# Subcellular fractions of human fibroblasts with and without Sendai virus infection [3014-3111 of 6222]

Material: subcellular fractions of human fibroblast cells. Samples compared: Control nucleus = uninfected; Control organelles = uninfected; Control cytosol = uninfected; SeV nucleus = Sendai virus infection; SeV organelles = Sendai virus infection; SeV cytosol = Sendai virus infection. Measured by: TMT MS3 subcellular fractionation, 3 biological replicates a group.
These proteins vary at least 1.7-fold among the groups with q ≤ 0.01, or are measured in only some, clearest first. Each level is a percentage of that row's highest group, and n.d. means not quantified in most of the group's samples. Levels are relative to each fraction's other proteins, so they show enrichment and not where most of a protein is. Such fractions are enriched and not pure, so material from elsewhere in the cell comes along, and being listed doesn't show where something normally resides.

| gene name | name | Control nucleus | Control organelles | Control cytosol | SeV nucleus | SeV organelles | SeV cytosol |
| --- | --- | --- | --- | --- | --- | --- | --- |
| ARHGAP29 | Rho GTPase-activating protein 29 | 33 | 47 | 100 | 30 | 47 | 100 |
| DCN | Decorin | 47 | 100 | 28 | 40 | 86 | 27 |
| ITM2B | Integral membrane protein 2B | 47 | 94 | 23 | 56 | 100 | 26 |
| PODXL | Podocalyxin | 43 | 71 | 14 | 42 | 100 | 13 |
| AFG2A | ATPase family gene 2 protein homolog A | 29 | 51 | 100 | 27 | 47 | 97 |
| HIRA | Protein HIRA | 84 | 29 | 23 | 100 | 23 | 23 |
| HEATR6 | HEAT repeat-containing protein 6 | 25 | 41 | 100 | 24 | 44 | 93 |
| DUSP11 | RNA/RNP complex-1-interacting phosphatase | 97 | 24 | 23 | 100 | 23 | 24 |
| GALNT1 | Polypeptide N-acetylgalactosaminyltransferase 1 | 59 | 97 | 22 | 64 | 100 | 23 |
| ZC3HC1 | Zinc finger C3HC-type protein 1 | 100 | 27 | 77 | 92 | 28 | 84 |
| VPS45 | Vacuolar protein sorting-associated protein 45 | 41 | 97 | 29 | 40 | 100 | 28 |
| CMTR1 | Cap-specific mRNA (nucleoside-2'-O-)-methyltransferase 1 | 93 | 30 | 66 | 100 | 32 | 77 |
| PLCXD3 | PI-PLC X domain-containing protein 3 | 15 | 23 | 91 | 16 | 25 | 100 |
| LBR | Delta(14)-sterol reductase LBR | 100 | 83 | 21 | 100 | 76 | 23 |
| PEX14 | Peroxisomal membrane protein PEX14 | 76 | 100 | 15 | 64 | 91 | 13 |
| INTS14 | Integrator complex subunit 14 | 87 | 21 | 33 | 100 | 18 | 29 |
| NDUFAF1 | Complex I intermediate-associated protein 30, mitochondrial | 59 | 100 | 19 | 59 | 91 | 23 |
| ACP2 | Lysosomal acid phosphatase | 31 | 100 | 20 | 31 | 92 | 23 |
| APMAP | Adipocyte plasma membrane-associated protein | 71 | 100 | 27 | 74 | 100 | 26 |
| CCT4 | T-complex protein 1 subunit delta | 31 | 54 | 100 | 31 | 51 | 92 |
| EVA1A | Protein eva-1 homolog A | 81 | 100 | 19 | 76 | 89 | 22 |
| SNX12 | Sorting nexin-12 | 28 | 66 | 85 | 28 | 60 | 100 |
| CLTC | Clathrin heavy chain 1 | 28 | 41 | 95 | 29 | 49 | 100 |
| PPAN | Suppressor of SWI4 1 homolog | 87 | 23 | 23 | 100 | 22 | 21 |
| ING1 | Inhibitor of growth protein 1 | 84 | 20 | 16 | 100 | 17 | 16 |
| NSRP1 | Nuclear speckle splicing regulatory protein 1 | 100 | 28 | 37 | 97 | 28 | 38 |
| RPAP3 | RNA polymerase II-associated protein 3 | 26 | 48 | 99 | 26 | 39 | 100 |
| PICALM | Phosphatidylinositol-binding clathrin assembly protein | 71 | 93 | 32 | 71 | 100 | 28 |
| SNX6 | Sorting nexin-6 | 29 | 78 | 100 | 29 | 80 | 96 |
| OSBP | Oxysterol-binding protein 1 | 23 | 47 | 100 | 24 | 47 | 96 |
| BOP1 | Ribosome biogenesis protein BOP1 | 100 | 23 | 39 | 96 | 23 | 43 |
| ETF1 | Eukaryotic peptide chain release factor subunit 1 | 26 | 62 | 100 | 26 | 60 | 99 |
| TLK2 | Serine/threonine-protein kinase tousled-like 2 | 100 | 22 | 18 | 86 | 20 | 17 |
| TIMMDC1 | Complex I assembly factor TIMMDC1, mitochondrial | 81 | 95 | 21 | 78 | 100 | 22 |
| EXOC8 | Exocyst complex component 8 | 65 | 100 | 35 | 66 | 94 | 32 |
| NCAPG | Condensin complex subunit 3 | 29 | 46 | 99 | 30 | 54 | 100 |
| PELP1 | Proline-, glutamic acid- and leucine-rich protein 1 | 82 | 25 | 24 | 100 | 20 | 19 |
| ARPC1A | Actin-related protein 2/3 complex subunit 1A | 27 | 40 | 100 | 25 | 44 | 94 |
| LIG1 | DNA ligase 1 | 79 | 29 | 92 | 71 | 30 | 100 |
| TRIM32 | E3 ubiquitin-protein ligase TRIM32 | 26 | 28 | 100 | 23 | 44 | 83 |
| SAP30 | Histone deacetylase complex subunit SAP30 | 100 | 18 | 15 | 99 | 15 | 16 |
| TBC1D5 | TBC1 domain family member 5 | 29 | 61 | 100 | 27 | 61 | 95 |
| MED1 | Mediator of RNA polymerase II transcription subunit 1 | 88 | 26 | 26 | 100 | 18 | 23 |
| PCYOX1L | Prenylcysteine oxidase 1-like | 93 | 100 | 25 | 81 | 95 | 20 |
| PTGES2 | Prostaglandin E synthase 2 | 79 | 89 | 24 | 81 | 100 | 23 |
| TOMM22 | Mitochondrial import receptor subunit TOM22 homolog | 65 | 96 | 22 | 59 | 100 | 20 |
| ROCK1 | Rho-associated protein kinase 1 | 34 | 52 | 92 | 29 | 49 | 100 |
| PUM3 | Pumilio homolog 3 | 100 | 21 | 31 | 99 | 18 | 26 |
| LRRN3 | Leucine-rich repeat neuronal protein 3 | 18 | 23 | 16 | 66 | 100 | 18 |
| RUVBL2 | RuvB-like 2 | 47 | 34 | 100 | 45 | 33 | 98 |
| PDXP | Chronophin | 21 | 23 | 96 | 22 | 25 | 100 |
| LSM3 | U6 snRNA-associated Sm-like protein LSm3 | 97 | 28 | 100 | 89 | 29 | 98 |
| PHKG2 | Phosphorylase b kinase gamma catalytic chain, liver/testis isoform | 21 | 31 | 100 | 21 | 35 | 94 |
| GOSR2 | Golgi SNAP receptor complex member 2 | 52 | 100 | 26 | 55 | 97 | 24 |
| MYD88 | Myeloid differentiation primary response protein MyD88 | 23 | 56 | 84 | 26 | 63 | 100 |
| SNX5 | Sorting nexin-5 | 28 | 53 | 85 | 28 | 57 | 100 |
| AATF | Protein AATF | 100 | 24 | 39 | 95 | 19 | 39 |
| ORC6 | Origin recognition complex subunit 6 | 93 | 28 | 24 | 100 | 22 | 22 |
| PON2 | Serum paraoxonase/arylesterase 2 | 95 | 94 | 25 | 100 | 91 | 26 |
| POLDIP2 | Polymerase delta-interacting protein 2 | 78 | 100 | 27 | 78 | 87 | 27 |
| EPHB4 | Ephrin type-B receptor 4 | 64 | 100 | 22 | 56 | 92 | 19 |
| PRPH | Peripherin | 84 | 29 | 100 | 88 | 33 | 99 |
| IQGAP3 | Ras GTPase-activating-like protein IQGAP3 | 25 | 35 | 87 | 25 | 32 | 100 |
| ANKFY1 | Rabankyrin-5 | 27 | 42 | 99 | 29 | 55 | 100 |
| NCOA7 | Nuclear receptor coactivator 7 | 27 | 30 | 83 | 29 | 31 | 100 |
| CLP1 | Polyribonucleotide 5'-hydroxyl-kinase Clp1 | 87 | 24 | 52 | 100 | 22 | 54 |
| CUL7 | Cullin-7 | 25 | 29 | 100 | 30 | 29 | 96 |
| DPCD | Protein DPCD | 27 | 40 | 100 | 26 | 38 | 98 |
| SPAG7 | Sperm-associated antigen 7 | 26 | 19 | 86 | 23 | 21 | 100 |
| GOLGA2 | Golgin subfamily A member 2 | 47 | 100 | 32 | 49 | 92 | 30 |
| TICAM2 | TIR domain-containing adapter molecule 2 | 38 | 100 | 26 | 37 | 91 | 21 |
| GPALPP1 | GPALPP motifs-containing protein 1 | 33 | 11 | 100 | 28 | 12 | 93 |
| DYNC1LI1 | Cytoplasmic dynein 1 light intermediate chain 1 | 32 | 62 | 94 | 30 | 59 | 100 |
| COMMD7 | COMM domain-containing protein 7 | 29 | 90 | 67 | 28 | 100 | 63 |
| OXSR1 | Serine/threonine-protein kinase OSR1 | 21 | 34 | 95 | 20 | 32 | 100 |
| CLPP | ATP-dependent Clp protease proteolytic subunit, mitochondrial | 81 | 100 | 27 | 74 | 87 | 27 |
| B3GAT3 | Galactosylgalactosylxylosylprotein 3-beta-glucuronosyltransferase 3 | 45 | 100 | 24 | 47 | 92 | 26 |
| STX16 | Syntaxin-16 | 39 | 100 | 24 | 41 | 97 | 25 |
| VASN | Vasorin | 67 | 100 | 27 | 45 | 86 | 20 |
| ST3GAL1 | CMP-N-acetylneuraminate-beta-galactosamide-alpha-2,3-sialyltransferase 1 | 53 | 94 | 25 | 50 | 100 | 24 |
| CLTB | Clathrin light chain B | 28 | 40 | 100 | 30 | 39 | 95 |
| ACBD6 | Acyl-CoA-binding domain-containing protein 6 | 21 | 23 | 100 | 21 | 23 | 94 |
| CEMIP2 | Cell surface hyaluronidase CEMIP2 | 56 | 98 | 25 | 59 | 100 | 24 |
| CMC1 | COX assembly mitochondrial protein homolog | 52 | 100 | 18 | 68 | 72 | 16 |
| STXBP4 | Syntaxin-binding protein 4 | 35 | 27 | 93 | 36 | 29 | 100 |
| TRAPPC13 | Trafficking protein particle complex subunit 13 | 27 | 74 | 100 | 27 | 78 | 98 |
| RPRD1A | Regulation of nuclear pre-mRNA domain-containing protein 1A | 100 | 22 | 36 | 78 | 24 | 39 |
| MED23 | Mediator of RNA polymerase II transcription subunit 23 | 92 | 32 | 19 | 100 | 21 | 17 |
| ACTR2 | Actin-related protein 2 | 37 | 40 | 100 | 38 | 42 | 98 |
| CDK9 | Cyclin-dependent kinase 9 | 97 | 23 | 49 | 100 | 22 | 40 |
| EXOSC6 | Exosome complex component MTR3 | 93 | 30 | 56 | 100 | 25 | 51 |
| BAZ1A | Bromodomain adjacent to zinc finger domain protein 1A | 100 | 21 | 24 | 97 | 22 | 22 |
| MFF | Mitochondrial fission factor | 68 | 100 | 26 | 66 | 81 | 26 |
| GCN1 | Stalled ribosome sensor GCN1 | 43 | 100 | 33 | 42 | 100 | 31 |
| EFCAB14 | EF-hand calcium-binding domain-containing protein 14 | 37 | 100 | 23 | 37 | 97 | 20 |
| BCL7C | B-cell CLL/lymphoma 7 protein family member C | 98 | 16 | 15 | 100 | 17 | 13 |
| USF1 | Upstream stimulatory factor 1 | 84 | 17 | 25 | 100 | 18 | 27 |
| CHMP4C | Charged multivesicular body protein 4c | 14 | 22 | 100 | 15 | 23 | 92 |